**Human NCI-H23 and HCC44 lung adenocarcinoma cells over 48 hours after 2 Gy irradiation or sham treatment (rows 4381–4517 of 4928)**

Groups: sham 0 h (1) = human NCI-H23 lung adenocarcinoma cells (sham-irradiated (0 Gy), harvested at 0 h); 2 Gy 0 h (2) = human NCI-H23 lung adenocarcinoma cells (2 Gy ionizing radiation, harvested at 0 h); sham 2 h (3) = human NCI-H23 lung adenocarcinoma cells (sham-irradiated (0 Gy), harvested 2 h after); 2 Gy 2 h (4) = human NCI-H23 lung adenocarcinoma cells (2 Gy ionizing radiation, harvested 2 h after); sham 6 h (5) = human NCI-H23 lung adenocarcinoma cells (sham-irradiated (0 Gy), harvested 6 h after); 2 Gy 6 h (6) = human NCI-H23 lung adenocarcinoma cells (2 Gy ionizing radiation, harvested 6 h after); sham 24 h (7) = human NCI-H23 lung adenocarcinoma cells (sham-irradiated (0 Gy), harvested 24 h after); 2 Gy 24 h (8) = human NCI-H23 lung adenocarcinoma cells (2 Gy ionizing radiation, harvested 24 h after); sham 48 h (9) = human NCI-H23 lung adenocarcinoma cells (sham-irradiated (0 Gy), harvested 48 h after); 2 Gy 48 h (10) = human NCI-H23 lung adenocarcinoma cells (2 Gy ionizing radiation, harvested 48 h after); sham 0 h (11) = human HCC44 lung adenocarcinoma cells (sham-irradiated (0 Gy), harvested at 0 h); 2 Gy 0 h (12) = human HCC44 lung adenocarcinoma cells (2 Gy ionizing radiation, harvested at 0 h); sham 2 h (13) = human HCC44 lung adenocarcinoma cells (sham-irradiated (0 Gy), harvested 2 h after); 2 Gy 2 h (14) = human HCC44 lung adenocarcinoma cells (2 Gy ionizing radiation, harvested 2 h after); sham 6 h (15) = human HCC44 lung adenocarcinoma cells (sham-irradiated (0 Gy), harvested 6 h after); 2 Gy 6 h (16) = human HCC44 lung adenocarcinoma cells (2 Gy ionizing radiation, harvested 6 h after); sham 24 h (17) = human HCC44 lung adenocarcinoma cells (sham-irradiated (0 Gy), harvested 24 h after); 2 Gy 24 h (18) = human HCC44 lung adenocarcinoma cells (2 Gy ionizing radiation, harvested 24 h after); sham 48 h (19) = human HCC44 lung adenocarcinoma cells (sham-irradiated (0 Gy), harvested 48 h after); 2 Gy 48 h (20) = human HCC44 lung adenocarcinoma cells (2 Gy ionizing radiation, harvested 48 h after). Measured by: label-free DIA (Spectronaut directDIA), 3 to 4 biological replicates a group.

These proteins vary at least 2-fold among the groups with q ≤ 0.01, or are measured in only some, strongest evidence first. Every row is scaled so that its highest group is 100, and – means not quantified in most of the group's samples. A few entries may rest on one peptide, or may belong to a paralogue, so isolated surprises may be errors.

| gene | protein id | sham 0 h (1) | 2 Gy 0 h (2) | sham 2 h (3) | 2 Gy 2 h (4) | sham 6 h (5) | 2 Gy 6 h (6) | sham 24 h (7) | 2 Gy 24 h (8) | sham 48 h (9) | 2 Gy 48 h (10) | sham 0 h (11) | 2 Gy 0 h (12) | sham 2 h (13) | 2 Gy 2 h (14) | sham 6 h (15) | 2 Gy 6 h (16) | sham 24 h (17) | 2 Gy 24 h (18) | sham 48 h (19) | 2 Gy 48 h (20) |
| --- | --- | --- | --- | --- | --- | --- | --- | --- | --- | --- | --- | --- | --- | --- | --- | --- | --- | --- | --- | --- | --- |
| NACA | E9PAV3 | 48 | 51 | 75 | 56 | 53 | 66 | 58 | 54 | 48 | 59 | 78 | 89 | 80 | 81 | 82 | 80 | 79 | 65 | 100 | 59 |
| DDX56 | Q9NY93 | 100 | 61 | 78 | 74 | 79 | 64 | 68 | 57 | 45 | 42 | 55 | 59 | 56 | 54 | 58 | 65 | 45 | 49 | 40 | 53 |
| ZCCHC4 | Q9H5U6 | 50 | 43 | 55 | 67 | 52 | 48 | 52 | 55 | 57 | 53 | 73 | 75 | 100 | 75 | 68 | 84 | 70 | 60 | 57 | 77 |
| MAPT | P10636 | 41 | 51 | 61 | 46 | 51 | 63 | 64 | 64 | 85 | 100 | – | – | – | – | – | – | – | – | – | – |
| NDUFS7 | F5GXJ1 | 80 | 75 | 52 | 69 | 69 | 55 | 53 | 55 | 51 | 42 | 92 | 100 | 80 | 77 | 80 | 80 | 87 | 94 | 78 | 93 |
| NUCB1 | Q02818 | 83 | 100 | 91 | 72 | 83 | 79 | 71 | 66 | 45 | 43 | 81 | 85 | 77 | 91 | 83 | 78 | 91 | 90 | 98 | 77 |
| EAF1 | Q96JC9 | 66 | 57 | 73 | 68 | 67 | 64 | 61 | 55 | 50 | 48 | 100 | 94 | 90 | 81 | 82 | 83 | 79 | 85 | 73 | 71 |
| OMA1 | Q96E52 | 70 | 65 | 41 | 56 | 54 | 49 | 49 | 44 | 45 | 37 | 65 | 77 | 57 | 65 | 66 | 71 | 77 | 76 | 76 | 100 |
| AMD1 | P17707 | 48 | 61 | 58 | 61 | 48 | 41 | 57 | 50 | 50 | 48 | 59 | 73 | 66 | 75 | 87 | 74 | 99 | 81 | 100 | 97 |
| FBRS | J3KNZ9 | 45 | 48 | 58 | 58 | 61 | 58 | 58 | 64 | 100 | 95 | 62 | 67 | 92 | 77 | 69 | 89 | 70 | 63 | 58 | 62 |
| MYL9 | P24844 | 96 | 91 | 100 | 81 | 74 | 94 | 57 | 54 | 37 | 31 | 77 | 86 | 71 | 73 | 79 | 63 | 55 | 66 | 56 | 54 |
| PSMD6 | Q15008 | 55 | 53 | 72 | 80 | 65 | 78 | 90 | 95 | 100 | 97 | 44 | 44 | 66 | 54 | 58 | 59 | 73 | 48 | 58 | 44 |
| CDK4 | P11802 | 40 | 33 | 46 | 66 | 43 | 48 | 49 | 56 | 40 | 46 | 67 | 63 | 76 | 61 | 59 | 72 | 100 | 60 | 60 | 52 |
| CTNNBIP1 | Q9NSA3 | 69 | 64 | 100 | 71 | 56 | 83 | 91 | 84 | 89 | 93 | – | – | – | 45 | – | – | – | – | – | – |
| PRR27 | Q6MZM9 | – | 85 | 96 | 79 | 72 | 85 | 93 | 90 | 91 | – | 31 | – | 99 | 62 | – | 60 | 100 | 55 | – | 44 |
| WIZ | A0A669KAV7 | 78 | 67 | 52 | 49 | 52 | 47 | 62 | 46 | 60 | 41 | 100 | 83 | 57 | 69 | 83 | 71 | 76 | 91 | 82 | 71 |
| TRMT11 | Q7Z4G4 | 65 | 64 | 64 | 67 | 67 | 69 | 72 | 78 | 100 | 92 | 67 | 69 | 46 | 60 | 55 | 58 | 67 | 56 | 68 | 79 |
| ABHD17B | Q5VST6 | 69 | 65 | 49 | 56 | 58 | 57 | 45 | 52 | 42 | 39 | 84 | 71 | 89 | 64 | 82 | 88 | 78 | 100 | 89 | 97 |
| CTIF | O43310 | 57 | 68 | 60 | 84 | 69 | 72 | 70 | 73 | 85 | 77 | 65 | 49 | 79 | 77 | 55 | 65 | 77 | 71 | 92 | 100 |
| SCRN3 | Q0VDG4 | 45 | 31 | 42 | 53 | 54 | 48 | 60 | 71 | 77 | 100 | 36 | 76 | 35 | 26 | 34 | 35 | 47 | 35 | 43 | 41 |
| KAT2A | Q92830 | 69 | 54 | 57 | 51 | 45 | 55 | 56 | 54 | 37 | 45 | 89 | 100 | 72 | 61 | 97 | 85 | 70 | 73 | 58 | 67 |
| SETD2 | Q9BYW2 | 58 | 44 | 45 | 54 | 59 | 52 | 53 | 49 | 45 | 44 | 73 | 73 | 71 | 73 | 91 | 80 | 78 | 100 | 81 | 89 |
| AKTIP | Q9H8T0 | 74 | 71 | 58 | 78 | 67 | 96 | 71 | 70 | 97 | 100 | 56 | – | 34 | 46 | – | – | 44 | 50 | – | – |
| EVI2A | P22794 | – | – | – | – | – | – | – | – | – | – | 38 | 62 | 37 | 54 | 52 | 46 | 80 | 65 | 100 | 80 |
| LPCAT4 | Q643R3 | 63 | 63 | 52 | 60 | 58 | 47 | 59 | 60 | 83 | 83 | 83 | 76 | 71 | 72 | 67 | 71 | 65 | 74 | 85 | 100 |
| DNAH10 | Q8IVF4 | 78 | 67 | 42 | 59 | 75 | 61 | 39 | 55 | 48 | 44 | 95 | 100 | 86 | 76 | 80 | 80 | 72 | 73 | 63 | 69 |
| POLR2D | O15514 | 100 | 45 | 69 | 47 | 46 | 64 | 69 | 51 | 35 | 46 | 36 | 44 | 27 | 42 | 33 | 36 | 37 | 39 | 36 | 28 |
| ANAPC13 | Q9BS18 | – | – | 100 | – | – | – | 44 | – | – | – | – | 40 | – | – | – | – | – | – | – | – |
| ATE1 | A0A8I5KZ24 | 55 | 37 | 56 | 68 | 53 | 65 | 61 | 83 | 100 | 98 | 40 | 32 | 45 | 42 | 52 | 44 | 60 | 35 | 59 | 45 |
| PCNX3 | Q9H6A9 | 75 | 77 | 58 | 63 | 65 | 74 | 59 | 62 | 56 | 48 | 87 | 97 | 92 | 85 | 86 | 87 | 93 | 95 | 96 | 100 |
| NMT2 | O60551 | 49 | 46 | 57 | 59 | 54 | 60 | 63 | 72 | 89 | 100 | 37 | 44 | 60 | 53 | 51 | 54 | 70 | 56 | 63 | 59 |
| DNAJA1 | P31689 | 88 | 82 | 95 | 100 | 86 | 91 | 88 | 82 | 71 | 77 | 69 | 65 | 94 | 80 | 82 | 84 | 64 | 67 | 49 | 52 |
| SAP30 | O75446 | 55 | 58 | 59 | 61 | 63 | 43 | 47 | 48 | 52 | 54 | 87 | 100 | 68 | 67 | 74 | 70 | 66 | 69 | 69 | 67 |
| UBE2R2 | Q712K3 | 67 | 63 | 100 | 74 | 62 | 92 | 75 | 97 | 97 | 96 | 32 | 38 | 34 | 31 | 34 | 37 | 51 | 26 | 44 | 31 |
| NCKIPSD | Q9NZQ3 | 72 | 79 | 75 | 86 | 82 | 86 | 96 | 100 | 100 | 96 | 49 | 69 | 58 | 63 | 56 | 56 | 70 | 70 | 70 | 71 |
| DEK | P35659 | 100 | 53 | 56 | 37 | 37 | 50 | 41 | 37 | 31 | 32 | 94 | 87 | 60 | 72 | 100 | 79 | 56 | 85 | 57 | 38 |
| PLAU | P00749 | 48 | 56 | 45 | 55 | 54 | 44 | 46 | 45 | 46 | 47 | 90 | 100 | 87 | 94 | 79 | 81 | 47 | 69 | 55 | 57 |
| TBC1D20 | Q96BZ9 | 70 | 69 | 52 | 61 | 60 | 50 | 55 | 49 | 47 | 45 | 85 | 100 | 82 | 86 | 79 | 84 | 74 | 77 | 66 | 84 |
| ANAPC4 | Q9UJX5 | 100 | 66 | 67 | 67 | 60 | 72 | 74 | 67 | 49 | 52 | 68 | 57 | 59 | 56 | 68 | 64 | 64 | 60 | 45 | 39 |
| BABAM2 | Q9NXR7 | 68 | 68 | 83 | 69 | 71 | 78 | 93 | 95 | 96 | 100 | 59 | 49 | 61 | 51 | 54 | 54 | 80 | 64 | 51 | 64 |
| ADPRM | Q3LIE5 | 64 | 55 | 87 | 81 | 80 | 73 | 84 | 67 | 82 | 100 | 54 | 56 | 50 | 46 | 52 | 49 | 37 | 42 | 34 | 38 |
| MTA1 | Q13330 | 74 | 58 | 43 | 42 | 45 | 39 | 50 | 43 | 54 | 33 | 100 | 88 | 64 | 72 | 78 | 64 | 63 | 77 | 59 | 60 |
| NABP1 | Q96AH0 | 93 | 82 | 100 | 94 | 77 | 83 | 79 | 93 | 60 | 56 | 71 | 75 | 62 | 72 | 87 | 76 | 44 | 62 | 41 | 46 |
| TBC1D4 | O60343 | 41 | 36 | 48 | 59 | 40 | 55 | 49 | 62 | 71 | 65 | 59 | 72 | 64 | 53 | 56 | 64 | 100 | 66 | 80 | 68 |
| MRPL12 | P52815 | 65 | 68 | 53 | 51 | 60 | 49 | 49 | 43 | 48 | 49 | 88 | 82 | 67 | 74 | 69 | 70 | 74 | 72 | 100 | 75 |
| FGFR2 | P21802 | – | 30 | – | – | 50 | 40 | 31 | 31 | 63 | – | 75 | 70 | 49 | 42 | 51 | 55 | 81 | 100 | 88 | 92 |
| PPP6R2 | O75170 | 44 | 46 | 43 | 69 | 51 | 68 | 55 | 65 | 100 | 83 | – | 36 | 49 | – | 47 | 30 | 70 | 57 | 48 | 70 |
| DOCK11 | Q5JSL3 | 48 | 45 | 36 | 62 | 66 | 47 | 58 | 66 | 94 | 100 | 52 | 67 | 51 | 49 | 50 | 54 | 53 | 58 | 52 | 54 |
| DMAP1 | Q9NPF5 | 88 | 63 | 54 | 61 | 52 | 50 | 63 | 48 | 45 | 34 | 67 | 100 | 47 | 40 | 65 | 54 | 47 | 58 | 36 | 36 |
| WDR83 | Q9BRX9 | 100 | 42 | 47 | 58 | 32 | 53 | 66 | 59 | 73 | 75 | 64 | 70 | 79 | 71 | 80 | 62 | 83 | 86 | 82 | 89 |
| BRMS1 | Q9HCU9 | 80 | 100 | 68 | 87 | 78 | 94 | 81 | 84 | 73 | 95 | 77 | 37 | 65 | 86 | 89 | 92 | 75 | 76 | 70 | 80 |
| EIF4EBP2 | Q13542 | – | – | – | – | – | – | – | – | – | – | – | – | 100 | – | – | 32 | – | – | – | – |
| UGP2 | Q16851 | 60 | 59 | 71 | 72 | 67 | 78 | 81 | 86 | 94 | 100 | 53 | 53 | 70 | 60 | 59 | 67 | 61 | 49 | 45 | 55 |
| EIF1AD | Q8N9N8 | 65 | 66 | 87 | 66 | 62 | 100 | 87 | 80 | 61 | 89 | 36 | 37 | 43 | 46 | 40 | 43 | 56 | 31 | 57 | 33 |
| CARM1 | Q86X55 | 53 | 46 | 63 | 63 | 60 | 69 | 76 | 78 | 100 | 88 | 48 | 55 | 49 | 47 | 48 | 52 | 71 | 44 | 54 | 45 |
| RRS1 | Q15050 | 72 | 40 | 39 | 41 | 48 | 34 | 42 | 35 | 39 | 30 | 72 | 100 | 61 | 47 | 73 | 57 | 68 | 75 | 62 | 80 |
| COX7A2 | P14406 | 74 | 77 | 66 | 66 | 75 | 70 | 52 | 55 | 44 | 57 | 86 | 86 | 70 | 82 | 80 | 83 | 83 | 86 | 100 | 85 |
| TSC22D1 | Q15714 | 40 | 46 | 70 | 53 | 40 | 54 | 52 | 57 | 75 | 78 | 84 | 100 | 83 | 85 | 88 | 74 | 99 | 49 | 83 | 50 |
| TUBGCP6 | Q96RT7 | 49 | 52 | 56 | 66 | 63 | 59 | 66 | 71 | 91 | 95 | 68 | 65 | 100 | 74 | 75 | 78 | 74 | 63 | 66 | 81 |
| MTERF4 | Q7Z6M4 | 80 | 72 | 51 | 67 | 70 | 62 | 58 | 62 | 54 | 46 | 100 | 92 | 79 | 78 | 80 | 93 | 75 | 85 | 74 | 91 |
| TMEM40 | Q8WWA1 | 100 | 93 | 98 | 69 | 83 | 68 | 48 | 40 | 51 | 58 | – | – | – | – | – | – | – | – | – | – |
| LSM3 | P62310 | 76 | 65 | 100 | 74 | 68 | 96 | 92 | 77 | 68 | 83 | 51 | 61 | 45 | 54 | 56 | 45 | 55 | 49 | 68 | 53 |
| YWHAH | Q04917 | 66 | 67 | 90 | 76 | 79 | 86 | 91 | 91 | 99 | 100 | 57 | 58 | 48 | 56 | 61 | 56 | 77 | 54 | 69 | 54 |
| KIF5A | J3KNA1 | 54 | 62 | 90 | 71 | 65 | 72 | 80 | 74 | 85 | 100 | 42 | 38 | 71 | 53 | 50 | 53 | 59 | 51 | 46 | 46 |
| PLSCR3 | Q9NRY6 | 34 | 69 | 41 | 52 | 47 | 64 | 64 | 61 | 89 | 67 | 83 | 88 | 70 | 85 | 68 | 78 | 74 | 62 | 100 | 95 |
| DLG4 | P78352 | 61 | 32 | 31 | 44 | 35 | 35 | 44 | 45 | 48 | 43 | 96 | 100 | 87 | 86 | 93 | 85 | – | 74 | 66 | 57 |
| PSMD12 | O00232 | 61 | 56 | 76 | 74 | 68 | 82 | 78 | 93 | 96 | 100 | 51 | 47 | 66 | 59 | 59 | 60 | 73 | 46 | 59 | 48 |
| BCL7C | Q8WUZ0 | 46 | 34 | 48 | 31 | 36 | 34 | 38 | 34 | 55 | 46 | 85 | 99 | 45 | 49 | 72 | 64 | 83 | 100 | 53 | 50 |
| SP2 | Q02086 | 56 | 63 | 63 | 68 | 65 | 59 | 56 | 46 | 52 | 34 | 100 | 90 | 97 | 83 | 72 | 85 | 82 | 74 | 71 | 70 |
| TCAIM | Q8N3R3 | 59 | 57 | – | 62 | 44 | 42 | 40 | 37 | 54 | 40 | 86 | 80 | 84 | 64 | 93 | 95 | 85 | 100 | 79 | 94 |
| ARMC6 | Q6NXE6 | 72 | 72 | 79 | 85 | 77 | 86 | 79 | 100 | 85 | 90 | 44 | 37 | 58 | 57 | 46 | 55 | 67 | 56 | 50 | 45 |
| CDC7 | O00311 | 58 | 68 | 74 | 80 | 93 | 82 | 64 | 100 | 70 | 73 | 56 | 51 | 69 | 60 | 52 | 71 | 44 | 58 | 41 | 51 |
| HSBP1 | O75506 | 70 | 71 | 100 | 61 | 64 | 94 | 74 | 77 | 85 | 97 | 64 | 35 | 51 | 54 | 48 | 43 | 58 | 53 | 63 | 43 |
| DDAH1 | O94760 | 52 | 59 | 82 | 68 | 55 | 79 | 77 | 76 | 83 | 86 | 70 | 55 | 48 | 55 | 45 | 45 | 90 | 62 | 100 | 89 |
| MAU2 | Q9Y6X3 | 82 | 67 | 38 | 52 | 53 | 47 | 64 | 49 | 51 | 44 | 100 | 93 | 59 | 75 | 74 | 67 | 56 | 76 | 65 | 67 |
| NUMA1 | Q14980 | 100 | 77 | 60 | 49 | 69 | 58 | 79 | 60 | 95 | 35 | 60 | 49 | 31 | 40 | 41 | 33 | 38 | 66 | 35 | 37 |
| COX6C | P09669 | 72 | 100 | 71 | 65 | 79 | 73 | 67 | 63 | 40 | 47 | 73 | 59 | 65 | 84 | 80 | 78 | 86 | 82 | 100 | 92 |
| MSI2 | Q96DH6 | 53 | 45 | 42 | 52 | 48 | 39 | 47 | 51 | 52 | 58 | 94 | 72 | 93 | 82 | 85 | 85 | 92 | 100 | 96 | 96 |
| TINF2 | Q9BSI4 | 90 | 87 | 100 | 98 | 90 | 98 | 74 | 75 | 71 | 64 | 57 | 54 | 70 | 60 | 42 | 48 | 50 | 51 | 30 | 50 |
| CHAF1A | Q13111 | 100 | 63 | 55 | 41 | 56 | 45 | 60 | 49 | 49 | 32 | 91 | 97 | 54 | 66 | 79 | 66 | 60 | 85 | 70 | 74 |
| UBE2N | P61088 | 78 | 79 | 89 | 80 | 77 | 84 | 83 | 87 | 92 | 100 | 56 | 61 | 46 | 56 | 59 | 51 | 76 | 51 | 77 | 63 |
| THBS3 | F5H4Z8 | 86 | 92 | 68 | 84 | 88 | 90 | 91 | 99 | 94 | 100 | 68 | 50 | 55 | 55 | 65 | 70 | 47 | 68 | 61 | 49 |
| NAP1L1 | P55209 | 57 | 64 | 97 | 84 | 64 | 79 | 88 | 91 | 75 | 100 | 51 | 51 | 50 | 47 | 46 | 46 | 61 | 38 | 50 | 37 |
| NAT8L | Q8N9F0 | 87 | 86 | 79 | 85 | 100 | 88 | 73 | 68 | 40 | 59 | 95 | 72 | 76 | 88 | 93 | 90 | 76 | 79 | 68 | 95 |
| ESD | P10768 | 42 | 45 | 52 | 73 | 48 | 59 | 64 | 80 | 100 | 92 | 42 | 45 | 43 | 38 | 40 | 44 | 73 | 38 | 62 | 48 |
| CEP83 | Q9Y592 | 71 | 64 | 91 | 83 | 71 | 94 | 99 | 90 | 89 | 100 | 74 | 99 | 52 | 61 | 62 | 40 | 58 | 55 | 55 | 48 |
| COA7 | Q96BR5 | 52 | 64 | 62 | 57 | 48 | 59 | 54 | 53 | 50 | 56 | 57 | 69 | 78 | 88 | 83 | 79 | 85 | 62 | 100 | 64 |
| SLC25A1 | P53007 | 61 | 61 | 45 | 55 | 57 | 50 | 51 | 55 | 56 | 54 | 75 | 72 | 62 | 61 | 60 | 65 | 67 | 75 | 88 | 100 |
| COX5A | P20674 | 62 | 70 | 59 | 54 | 59 | 49 | 53 | 43 | 42 | 43 | 87 | 87 | 67 | 77 | 75 | 65 | 75 | 72 | 100 | 75 |
| CDC6 | Q99741 | 62 | 53 | 57 | 64 | 76 | 44 | 53 | 52 | 31 | 42 | 65 | 63 | 81 | 77 | 64 | 100 | 59 | 86 | 50 | 60 |
| POMT2 | Q9UKY4 | 71 | 75 | 58 | 63 | 63 | 57 | 57 | 58 | 59 | 49 | 100 | 98 | 91 | 86 | 81 | 85 | 74 | 80 | 68 | 99 |
| RNF121 | Q9H920 | 99 | 98 | 64 | 84 | 87 | 95 | 87 | 83 | 100 | 77 | 60 | 31 | 65 | 60 | 52 | 46 | 53 | 54 | 35 | 58 |
| FAT4 | Q6V0I7 | 64 | 79 | 77 | 97 | 100 | 84 | 63 | 69 | 35 | 39 | – | – | – | – | – | 45 | – | – | – | – |
| RAD51 | Q06609 | 60 | 58 | 70 | 100 | 75 | 85 | 97 | 96 | 59 | 74 | 38 | 59 | 39 | 64 | 42 | 47 | 41 | 39 | 39 | 41 |
| PSMD3 | O43242 | 57 | 55 | 78 | 82 | 73 | 86 | 83 | 100 | 100 | 100 | 52 | 49 | 71 | 63 | 57 | 58 | 74 | 45 | 57 | 45 |
| BFAR | Q9NZS9 | 29 | 34 | – | 90 | 46 | 34 | 35 | 35 | 53 | – | 82 | 45 | 100 | 87 | 54 | 80 | 79 | 62 | 55 | 65 |
| SLC25A16 | P16260 | 78 | 70 | 52 | 74 | 68 | 60 | 59 | 57 | 42 | 46 | 100 | 93 | 78 | 90 | 80 | 89 | 69 | 69 | 64 | 80 |
| RPL18A | Q02543 | 52 | 45 | 54 | 70 | 63 | 53 | 56 | 58 | 56 | 53 | 94 | 87 | 100 | 78 | 76 | 85 | 66 | 68 | 56 | 74 |
| OCIAD1 | Q9NX40 | 69 | 70 | 65 | 53 | 62 | 55 | 56 | 47 | 36 | 40 | 73 | 80 | 58 | 80 | 75 | 72 | 72 | 73 | 100 | 79 |
| ZC2HC1A | H0YAP0 | 59 | 47 | 43 | 61 | 43 | 46 | 40 | 44 | 39 | 52 | 81 | 72 | 100 | 63 | 70 | 86 | 78 | 58 | 65 | 59 |
| BET1L | Q9NYM9 | 56 | 58 | 45 | 47 | 56 | 41 | 44 | 42 | 44 | 48 | 86 | 87 | 67 | 82 | 89 | 89 | 76 | 72 | 100 | 80 |
| TOP3A | Q13472 | 79 | 75 | 61 | 76 | 79 | 67 | 67 | 67 | 53 | 42 | 99 | 90 | 94 | 86 | 95 | 100 | 81 | 96 | 78 | 89 |
| RTN3 | O95197 | 44 | 51 | 61 | 47 | 46 | 50 | 52 | 46 | 53 | 59 | 65 | 69 | 65 | 66 | 67 | 70 | 67 | 66 | 100 | 77 |
| SNRPB2 | P08579 | 60 | 45 | 69 | 49 | 45 | 56 | 64 | 54 | 55 | 61 | 74 | 79 | 79 | 81 | 94 | 91 | 94 | 96 | 100 | 80 |
| HAUS4 | Q9H6D7 | 73 | 76 | 89 | 95 | 79 | 86 | 88 | 91 | 99 | 100 | 58 | 63 | 74 | 76 | 71 | 75 | 65 | 62 | 52 | 41 |
| SUPT20H | Q8NEM7 | 58 | 57 | 60 | 47 | 57 | 37 | 38 | 45 | 72 | 33 | 86 | 95 | 98 | 76 | 93 | 84 | 90 | 100 | 88 | 99 |
| FOXO3 | O43524 | – | 33 | 43 | 28 | – | – | – | – | 45 | – | 88 | 72 | 46 | 64 | 65 | 86 | 93 | 74 | 100 | 90 |
| EP400 | Q96L91 | 87 | 82 | 59 | 77 | 58 | 50 | 65 | 50 | 57 | 39 | 100 | 77 | 55 | 52 | 89 | 51 | 56 | 70 | 42 | 36 |
| CHD9 | Q3L8U1 | 52 | 55 | 50 | 59 | 60 | 57 | 60 | 58 | 59 | 52 | 87 | 80 | 93 | 88 | 95 | 100 | 74 | 89 | 68 | 85 |
| TGFBRAP1 | Q8WUH2 | 65 | 68 | 75 | 74 | 74 | 79 | 71 | 82 | 97 | 100 | 56 | 49 | 88 | 75 | 60 | 70 | 66 | 60 | 67 | 76 |
| SLC43A3 | Q8NBI5 | – | – | – | – | – | – | 23 | – | – | – | 72 | 82 | 68 | 78 | 73 | 78 | 61 | 81 | 88 | 100 |
| COQ7 | Q99807 | 81 | 100 | 67 | 48 | 76 | 66 | 68 | 57 | 81 | 74 | 45 | 46 | 39 | 46 | 43 | 40 | 49 | 49 | 71 | 52 |
| SS18L1 | O75177 | – | – | – | – | – | – | – | – | – | – | 40 | 100 | 44 | – | 84 | 60 | 76 | 43 | 62 | – |
| SLC25A28 | Q96A46 | 100 | 96 | 65 | 77 | 96 | 89 | 71 | 72 | 65 | 52 | 61 | 65 | 60 | 72 | 59 | 66 | 52 | 59 | 44 | 53 |
| KMT2B | Q9UMN6 | 54 | 57 | 38 | 35 | 44 | 45 | 51 | 50 | 46 | 29 | 68 | 74 | 56 | 54 | 84 | 49 | 64 | 73 | 100 | 81 |
| SUPT3H | O75486 | – | 79 | 32 | 66 | – | 39 | 43 | 34 | 46 | – | 90 | 82 | 74 | 32 | 63 | 84 | 83 | 94 | 40 | 100 |
| CRELD2 | Q6UXH1 | 48 | 57 | 49 | 44 | 40 | 51 | 53 | 50 | 62 | 52 | 68 | 50 | 64 | 73 | 68 | 74 | 80 | 80 | 100 | 84 |
| CPSF4 | O95639 | 100 | 57 | 52 | 44 | 61 | 56 | 77 | 50 | 51 | 42 | 47 | 44 | 42 | 47 | 43 | 38 | 35 | 45 | 35 | 39 |
| PSMD13 | Q9UNM6 | 62 | 57 | 85 | 79 | 67 | 79 | 82 | 93 | 100 | 100 | 51 | 45 | 63 | 54 | 61 | 53 | 72 | 48 | 54 | 44 |
| GPI | P06744 | 35 | 34 | 48 | 52 | 42 | 47 | 50 | 57 | 53 | 60 | 50 | 51 | 50 | 49 | 54 | 55 | 100 | 55 | 70 | 48 |
| KDM4A | O75164 | 90 | 70 | 78 | 100 | 87 | 85 | 82 | 90 | 71 | 75 | 37 | 36 | 65 | 57 | 44 | 47 | 62 | 47 | 55 | 43 |
| RIN1 | Q13671 | 67 | 70 | 81 | 81 | 72 | 92 | 86 | 96 | 100 | 99 | 61 | 54 | 64 | 58 | 62 | 63 | 78 | 50 | 48 | 42 |
| GTF2A1 | P52655 | 83 | 69 | 97 | 65 | 66 | 100 | 83 | 93 | 73 | 89 | 49 | 61 | 40 | 50 | 45 | 43 | 72 | 42 | 74 | 38 |
| SDK1 | Q7Z5N4 | 49 | 79 | 48 | 36 | 49 | 57 | 73 | 76 | 93 | 100 | 45 | – | – | – | – | – | – | – | 35 | – |
| STX4 | Q12846 | 76 | 100 | 81 | 66 | 79 | 79 | 84 | 71 | 83 | 75 | 57 | 59 | 41 | 52 | 57 | 52 | 51 | 52 | 65 | 57 |
| MBIP | Q9NS73 | 57 | 45 | 52 | 38 | 41 | 41 | 49 | 48 | 36 | 36 | 83 | 76 | 47 | 60 | 100 | 98 | 78 | 92 | 94 | 66 |
| PSMD11 | O00231 | 65 | 59 | 79 | 89 | 72 | 89 | 82 | 95 | 97 | 100 | 55 | 54 | 70 | 67 | 68 | 63 | 79 | 48 | 58 | 42 |
| EPM2A | B3EWF7 | 92 | 84 | 100 | 77 | 92 | 82 | 81 | 57 | 46 | 62 | 73 | 79 | 71 | 84 | 77 | 86 | 56 | 70 | 67 | 42 |
| SF3B4 | Q15427 | 97 | 85 | 84 | 86 | 100 | 98 | 75 | 89 | 74 | 71 | 52 | 42 | 64 | 84 | 59 | 70 | 61 | 77 | 40 | 59 |
| PEAK1 | Q9H792 | 33 | 32 | 43 | 38 | 29 | 29 | 48 | 39 | 47 | 46 | 91 | 53 | 67 | 66 | 65 | 64 | 75 | 84 | 79 | 100 |
| PES1 | O00541 | 100 | 62 | 68 | 74 | 78 | 67 | 62 | 63 | 61 | 56 | 73 | 88 | 65 | 62 | 70 | 65 | 52 | 61 | 38 | 43 |
| TCEA1 | P23193 | 49 | 51 | 65 | 49 | 52 | 52 | 57 | 51 | 58 | 69 | 58 | 65 | 63 | 75 | 77 | 68 | 74 | 61 | 100 | 78 |
| HADH | Q16836 | 100 | 89 | 66 | 74 | 83 | 74 | 69 | 74 | 88 | 80 | 59 | 58 | 48 | 55 | 48 | 52 | 49 | 53 | 66 | 78 |
| UBE2K | P61086 | 76 | 68 | 84 | 81 | 66 | 86 | 85 | 87 | 95 | 100 | 53 | 52 | 50 | 52 | 57 | 59 | 76 | 53 | 59 | 49 |
| DCK | P27707 | 49 | 50 | 65 | 74 | 60 | 79 | 81 | 88 | 100 | 85 | 50 | 44 | 53 | 41 | 51 | 54 | 72 | 42 | 47 | 38 |
| FASTKD1 | Q53R41 | 100 | 93 | 68 | 80 | 90 | 74 | 71 | 75 | 77 | 76 | 63 | 56 | 58 | 62 | 56 | 60 | 49 | 57 | 61 | 75 |
| PITPNB | P48739 | 75 | 79 | 97 | 82 | 77 | 98 | 84 | 95 | 100 | 100 | 54 | 49 | 56 | 57 | 55 | 60 | 76 | 59 | 65 | 57 |